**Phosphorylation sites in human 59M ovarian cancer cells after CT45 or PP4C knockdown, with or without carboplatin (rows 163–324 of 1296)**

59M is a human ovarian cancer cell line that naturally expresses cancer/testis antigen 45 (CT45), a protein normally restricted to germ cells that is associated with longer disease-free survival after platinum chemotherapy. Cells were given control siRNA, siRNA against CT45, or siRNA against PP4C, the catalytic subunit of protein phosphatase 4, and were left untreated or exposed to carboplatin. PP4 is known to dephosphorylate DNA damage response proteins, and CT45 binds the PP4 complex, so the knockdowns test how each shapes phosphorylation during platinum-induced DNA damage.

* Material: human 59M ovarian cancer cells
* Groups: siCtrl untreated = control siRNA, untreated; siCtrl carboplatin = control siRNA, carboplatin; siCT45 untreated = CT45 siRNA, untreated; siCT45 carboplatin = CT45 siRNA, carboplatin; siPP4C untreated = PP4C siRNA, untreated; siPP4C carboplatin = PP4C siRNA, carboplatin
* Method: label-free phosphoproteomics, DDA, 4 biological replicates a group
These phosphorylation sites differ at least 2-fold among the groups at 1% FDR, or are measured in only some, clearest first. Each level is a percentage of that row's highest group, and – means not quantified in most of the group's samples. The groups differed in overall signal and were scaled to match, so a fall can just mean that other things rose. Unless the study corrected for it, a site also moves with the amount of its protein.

gene name,site,accession,name,siCtrl untreated,siCtrl carboplatin,siCT45 untreated,siCT45 carboplatin,siPP4C untreated,siPP4C carboplatin
GINS4,S12 and/or S16,Q9BRT9,DNA replication complex GINS protein SLD5,42,67,29,70,85,100
EIF3D,S161,O15371,Eukaryotic translation initiation factor 3 subunit D,100,62,56,27,51,30
SYNPO,S893,Q8N3V7,Synaptopodin,66,100,10,20,20,56
RRP1B,T728,Q14684,Ribosomal RNA processing protein 1 homolog B,52,32,100,52,73,11
SCARF2,S698,Q96GP6,Scavenger receptor class F member 2,27,28,53,100,39,51
ZMYM4,S1064,Q5VZL5,Zinc finger MYM-type protein 4,47,63,55,90,18,100
INCENP,S197,Q9NQS7,Inner centromere protein,32,46,59,91,62,100
PDXDC1,S724,Q6P996,Pyridoxal-dependent decarboxylase domain-containing protein 1,41,35,100,79,24,21
CAVIN1,S387 and/or S389,Q6NZI2,Caveolae-associated protein 1,57,83,13,100,46,88
SRSF11,S368 and/or S370,Q05519,Serine/arginine-rich splicing factor 11,–,67,–,21,100,85
BAIAP2,S366,Q9UQB8,BAR/IMD domain-containing adapter protein 2,100,80,40,30,60,50
MAP1B,S1620,P46821,Microtubule-associated protein 1B,22,22,66,100,34,47
TGFB1I1,S192,O43294,Transforming growth factor beta-1-induced transcript 1 protein,24,26,78,100,22,59
U2AF1,S59,Q01081,Splicing factor U2AF 35 kDa subunit,31,40,17,62,39,100
PABIR2,S119,Q7Z309,PABIR family member 2,51,57,31,35,57,100
AFF4,S490,Q9UHB7,AF4/FMR2 family member 4,30,18,100,63,38,60
LRP12,T655,Q9Y561,Low-density lipoprotein receptor-related protein 12,52,44,100,84,34,39
TNFAIP3,S575,P21580,Tumor necrosis factor alpha-induced protein 3,100,99,15,75,91,91
CBARP,S341,Q8N350,Voltage-dependent calcium channel beta subunit-associated regulatory protein,100,56,71,14,56,21
LMNA,S628,P02545,Prelamin-A/C,43,46,30,63,79,100
HEATR6,S337,Q6AI08,HEAT repeat-containing protein 6,27,54,100,86,80,63
NUP35,S73,Q8NFH5,Nucleoporin NUP35,32,–,21,17,100,–
MAGED2,S162,Q9UNF1,Melanoma-associated antigen D2,31,39,32,80,37,100
CBARP,S328,Q8N350,Voltage-dependent calcium channel beta subunit-associated regulatory protein,15,100,78,63,86,82
SMC1A,S358,Q14683,Structural maintenance of chromosomes protein 1A,19,38,–,100,42,65
POLR2A,T1885,P24928,DNA-directed RNA polymerase II subunit RPB1,87,23,82,100,78,20
GINS2,S182,Q9Y248,DNA replication complex GINS protein PSF2,17,–,18,43,44,100
CDK1,Y15,P06493,Cyclin-dependent kinase 1,33,52,46,77,53,100
ZC3H18,T796,Q86VM9,Zinc finger CCCH domain-containing protein 18,41,32,72,84,90,100
MDC1,S955,Q14676,Mediator of DNA damage checkpoint protein 1,26,35,69,68,57,100
PHLDB2,T574,Q86SQ0,Pleckstrin homology-like domain family B member 2,63,52,37,23,100,23
CDK1,T14,P06493,Cyclin-dependent kinase 1,34,53,46,77,53,100
MAP1B,S1618,P46821,Microtubule-associated protein 1B,23,23,66,100,34,47
SRRM1,T872,Q8IYB3,Serine/arginine repetitive matrix protein 1,27,22,100,75,54,50
AHDC1,S846 and/or S849,Q5TGY3,Transcription factor Gibbin,100,72,47,40,44,29
TP53BP1,S1701 and/or S1705,Q12888,TP53-binding protein 1,34,35,66,94,100,96
UIMC1,S140,Q96RL1,BRCA1-A complex subunit RAP80,16,29,35,52,33,100
STK39,S371,Q9UEW8,STE20/SPS1-related proline-alanine-rich protein kinase,53,40,100,36,12,36
FRMD3,S363,A2A2Y4,FERM domain-containing protein 3,–,19,100,–,14,51
EIF4B,S409,P23588,Eukaryotic translation initiation factor 4B,17,16,32,100,35,34
PPP1R12C,T560,Q9BZL4,Protein phosphatase 1 regulatory subunit 12C,64,100,28,33,42,35
MAP1B,S1406,P46821,Microtubule-associated protein 1B,–,34,–,100,22,36
SLK,S340,Q9H2G2,STE20-like serine/threonine-protein kinase,59,38,100,41,48,21
TCEA1,T96,P23193,Transcription elongation factor A protein 1,17,–,49,29,26,100
MAP7D1,S89,Q3KQU3,MAP7 domain-containing protein 1,30,22,38,100,57,51
TNS1,S1418,Q9HBL0,Tensin-1,18,27,26,64,22,100
TANC2,S1442,Q9HCD6,Protein TANC2,29,31,35,100,26,32
TGFB1I1,S141,O43294,Transforming growth factor beta-1-induced transcript 1 protein,13,39,100,84,33,35
CLASP1,S594,Q7Z460,CLIP-associating protein 1,86,100,39,30,63,62
ATG9A,S18,Q7Z3C6,Autophagy-related protein 9A,21,18,62,100,96,91
PPME1,S243,Q9Y570,Protein phosphatase methylesterase 1,100,44,29,11,–,15
PAFAH1B2,S2,P68402,Platelet-activating factor acetylhydrolase IB subunit alpha2,32,45,36,76,58,100
MKI67,S1861,P46013,Proliferation marker protein Ki-67,100,12,88,14,100,14
KIF21A,S1239,Q7Z4S6,Kinesin-like protein KIF21A,95,100,42,31,37,32
TCOF1,S1471,Q13428,Treacle protein,22,–,100,–,–,–
TBC1D10B,T152,Q4KMP7,TBC1 domain family member 10B,77,68,44,37,96,100
PPFIBP1,S361,Q86W92,Liprin-beta-1,66,100,23,66,90,95
TJP1,S166 and/or S168,Q07157,Tight junction protein 1,33,32,100,25,38,37
ELL,S319,P55199,RNA polymerase II elongation factor ELL,29,100,24,77,94,84
NEXN,T156,Q0ZGT2,Nexilin,45,28,65,100,19,49
SIPA1L1,S1585,O43166,Signal-induced proliferation-associated 1-like protein 1,100,92,14,86,71,72
L1CAM,S1190 and/or S1194,P32004,Neural cell adhesion molecule L1,80,23,–,–,100,22
SLC4A7,S233,Q9Y6M7,Sodium bicarbonate cotransporter 3,72,74,34,51,100,77
CGN,S137,Q9P2M7,Cingulin,51,17,50,39,45,100
CCDC85A,S289,Q96PX6,Coiled-coil domain-containing protein 85A,21,–,100,57,–,35
TNIK,S769,Q9UKE5,TRAF2 and NCK-interacting protein kinase,100,73,35,28,57,39
ARVCF,S203,O00192,Splicing regulator ARVCF,100,95,38,44,48,40
DDX47,S14,Q9H0S4,Probable ATP-dependent RNA helicase DDX47,15,37,34,72,37,100
LRCH1,S532,Q9Y2L9,Leucine-rich repeat and calponin homology domain-containing protein 1,–,21,71,100,52,–
SRRM2,S994,Q9UQ35,Serine/arginine repetitive matrix protein 2,17,64,89,100,61,53
UFD1,S247,Q92890,Ubiquitin recognition factor in ER-associated degradation protein 1,35,41,66,75,93,100
SHROOM2,S1171,Q13796,Protein Shroom2,24,30,100,55,27,–
SRRM2,S1101,Q9UQ35,Serine/arginine repetitive matrix protein 2,21,13,41,100,45,42
PDS5B,T1381,Q9NTI5,Sister chromatid cohesion protein PDS5 homolog B,17,22,67,53,49,100
ERI1,S21,Q8IV48,3'-5' exoribonuclease 1,24,48,–,–,57,100
FAM169A,S637,Q9Y6X4,Soluble lamin-associated protein of 75 kDa,56,75,100,75,16,49
PDHA1,S232,P08559,"Pyruvate dehydrogenase E1 component subunit alpha, somatic form, mitochondrial",100,99,24,–,61,59
PDXDC1,S721,Q6P996,Pyridoxal-dependent decarboxylase domain-containing protein 1,36,33,100,49,31,26
GJA1,S365,P17302,Gap junction alpha-1 protein,37,34,100,83,40,37
TP53BP1,T855,Q12888,TP53-binding protein 1,24,57,24,59,55,100
AFF4,S1055 and/or S1058,Q9UHB7,AF4/FMR2 family member 4,28,21,35,45,77,100
MAP1A,S1762,P78559,Microtubule-associated protein 1A,46,49,33,48,91,100
RFFL,S226 and/or S229,Q8WZ73,E3 ubiquitin-protein ligase rififylin,35,40,60,100,69,100
SLK,S565,Q9H2G2,STE20-like serine/threonine-protein kinase,14,–,100,–,–,–
ZFP36L1,S92,Q07352,mRNA decay activator protein ZFP36L1,31,23,100,55,46,27
SRSF5,S248,Q13243,Serine/arginine-rich splicing factor 5,71,55,100,17,–,–
PABIR2,S115,Q7Z309,PABIR family member 2,51,57,31,35,57,100
RACGAP1,S591,Q9H0H5,Rac GTPase-activating protein 1,75,15,100,82,61,77
GINS2,T180,Q9Y248,DNA replication complex GINS protein PSF2,–,–,–,78,14,100
RBM12,S422 and/or S424,Q9NTZ6,RNA-binding protein 12,100,27,91,37,89,21
AAK1,T674,Q2M2I8,AP2-associated protein kinase 1,28,20,100,51,21,18
UBE2J1,T267,Q9Y385,Ubiquitin-conjugating enzyme E2 J1,34,39,100,75,48,52
RPS6,S235,P62753,Small ribosomal subunit protein eS6,55,29,100,61,50,58
KIF13B,S1391,Q9NQT8,Kinesin-like protein KIF13B,44,100,26,40,–,72
KIF2A,S75 and/or T78,O00139,Kinesin-like protein KIF2A,36,76,26,92,66,100
PRRC2A,S759,P48634,Protein PRRC2A,41,66,100,–,16,90
VPS13C,S3235,Q709C8,Intermembrane lipid transfer protein VPS13C,31,23,70,100,75,57
PPFIBP1,S363,Q86W92,Liprin-beta-1,59,–,21,63,81,100
CFL1,S24,P23528,Cofilin-1,100,79,35,25,52,46
ARIH2,S353,O95376,E3 ubiquitin-protein ligase ARIH2,–,34,–,40,28,100
ZC3HC1,S338,Q86WB0,Zinc finger C3HC-type protein 1,33,24,50,32,71,100
ERI1,S34,Q8IV48,3'-5' exoribonuclease 1,20,56,–,–,48,100
IBTK,S1004,Q9P2D0,Inhibitor of Bruton tyrosine kinase,20,100,34,22,29,49
SPEN,S749,Q96T58,Msx2-interacting protein,19,–,100,–,65,–
EI24,S326,O14681,Etoposide-induced protein 2.4 homolog,70,61,41,43,78,100
GJA1,S368,P17302,Gap junction alpha-1 protein,33,33,100,79,33,32
RERE,S679,Q9P2R6,Arginine-glutamic acid dipeptide repeats protein,71,24,100,51,44,58
CDC42EP4,S118,Q9H3Q1,Cdc42 effector protein 4,79,100,35,47,66,58
CKAP4,S17,Q07065,Cytoskeleton-associated protein 4,100,30,–,13,52,29
RAI14,S318,Q9P0K7,Ankycorbin,95,77,100,19,68,27
CCNL2,S348,Q96S94,Cyclin-L2,78,78,96,100,30,34
SPP1,S234,P10451,Osteopontin,69,34,100,27,27,–
TK1,S231,P04183,"Thymidine kinase, cytosolic",36,63,20,47,66,100
CWC22,S28,Q9HCG8,Pre-mRNA-splicing factor CWC22 homolog,31,100,–,–,16,–
MDC1,S998,Q14676,Mediator of DNA damage checkpoint protein 1,20,26,100,67,68,43
PHLDB2,S71,Q86SQ0,Pleckstrin homology-like domain family B member 2,51,39,100,70,65,79
KIF1C,S1033,O43896,Kinesin-like protein KIF1C,93,100,56,26,66,39
HMGA1,S2,P17096,High mobility group protein HMG-I/HMG-Y,43,58,21,80,50,100
RPS6,S242,P62753,Small ribosomal subunit protein eS6,36,26,100,54,43,36
TTC7B,S677,Q86TV6,Tetratricopeptide repeat protein 7B,100,63,83,20,47,92
CAP2,T307,P40123,Adenylyl cyclase-associated protein 2,24,26,77,100,58,56
RAD9A,S380,Q99638,Cell cycle checkpoint control protein RAD9A,28,53,34,75,49,100
LIMCH1,S973,Q9UPQ0,LIM and calponin homology domains-containing protein 1,61,100,26,44,38,32
IQSEC1,S417,Q6DN90,IQ motif and SEC7 domain-containing protein 1,100,68,79,29,80,49
C16orf87,S50,Q6PH81,UPF0547 protein C16orf87,100,68,60,24,–,–
SRRM2,T2738 and/or S2740,Q9UQ35,Serine/arginine repetitive matrix protein 2,34,30,100,94,51,65
INCENP,S421,Q9NQS7,Inner centromere protein,24,57,32,85,55,100
TTC7B,S630,Q86TV6,Tetratricopeptide repeat protein 7B,22,63,–,–,–,100
CCNT2,S549,O60583,Cyclin-T2,100,74,54,21,72,38
GJA1,S369,P17302,Gap junction alpha-1 protein,38,28,91,100,33,28
ENSA,S2,O43768,Alpha-endosulfine,48,65,32,51,54,100
EI24,S330,O14681,Etoposide-induced protein 2.4 homolog,69,62,41,44,78,100
EIF4ENIF1,S564,Q9NRA8,Eukaryotic translation initiation factor 4E transporter,100,88,65,56,87,15
AFF4,S487,Q9UHB7,AF4/FMR2 family member 4,37,29,100,85,87,70
TLE3,T328,Q04726,Transducin-like enhancer protein 3,83,34,51,18,37,100
TPD52L2,S12,O43399,Tumor protein D54,51,64,36,49,68,100
MAP1B,S1438,P46821,Microtubule-associated protein 1B,51,42,100,98,52,57
WWC1,S947,Q8IX03,Protein KIBRA,100,75,50,–,20,46
SKP2,S64,Q13309,S-phase kinase-associated protein 2,74,75,30,48,100,91
CTTNBP2NL,S481,Q9P2B4,CTTNBP2 N-terminal-like protein,72,46,100,22,63,30
SRRM2,S871,Q9UQ35,Serine/arginine repetitive matrix protein 2,32,24,46,100,62,56
TMEM237,S62,Q96Q45,Transmembrane protein 237,83,100,37,62,70,99
CIC,S776 and/or S780,Q96RK0,Protein capicua homolog,77,100,35,48,82,81
PDCD4,S76,Q53EL6,Programmed cell death protein 4,100,37,62,–,33,21
UBAP2L,S608,Q14157,Ubiquitin-associated protein 2-like,26,18,–,67,17,100
RPS6,S236,P62753,Small ribosomal subunit protein eS6,57,31,100,62,52,59
BLTP3A,S1106,Q6BDS2,Bridge-like lipid transfer protein family member 3A,25,46,100,72,61,62
NRBP2,T409 and/or T411,Q9NSY0,Nuclear receptor-binding protein 2,–,32,100,62,–,36
PTMA,S9,P06454,Prothymosin alpha,24,47,52,47,100,100
SLC9A1,S785,P19634,Sodium/hydrogen exchanger 1,33,100,20,35,54,51
DENND4B,S736,O75064,DENN domain-containing protein 4B,81,40,62,16,100,–
TP53BP1,S1673,Q12888,TP53-binding protein 1,41,46,78,69,96,100
TACC2,S2226,O95359,Transforming acidic coiled-coil-containing protein 2,80,87,31,–,100,78
SRRM2,S357,Q9UQ35,Serine/arginine repetitive matrix protein 2,35,20,100,–,53,62
SRRM2,S1232,Q9UQ35,Serine/arginine repetitive matrix protein 2,19,37,39,83,36,100
CEP170,S633,Q5SW79,Centrosomal protein of 170 kDa,18,38,100,47,37,33
SUSD5,S240,O60279,Sushi domain-containing protein 5,37,22,47,–,100,–
ABLIM3,S280,O94929,Actin-binding LIM protein 3,32,29,54,100,27,44
STAG1,S24,Q8WVM7,Cohesin subunit SA-1,62,88,36,66,89,100
YBX3,S79,P16989,Y-box-binding protein 3,100,53,67,33,39,37
SAFB2/SAFB,S233,Q14151,Scaffold attachment factor B2,44,28,36,37,100,96
BMP2K,S1032,Q9NSY1,BMP-2-inducible protein kinase,37,29,100,96,34,53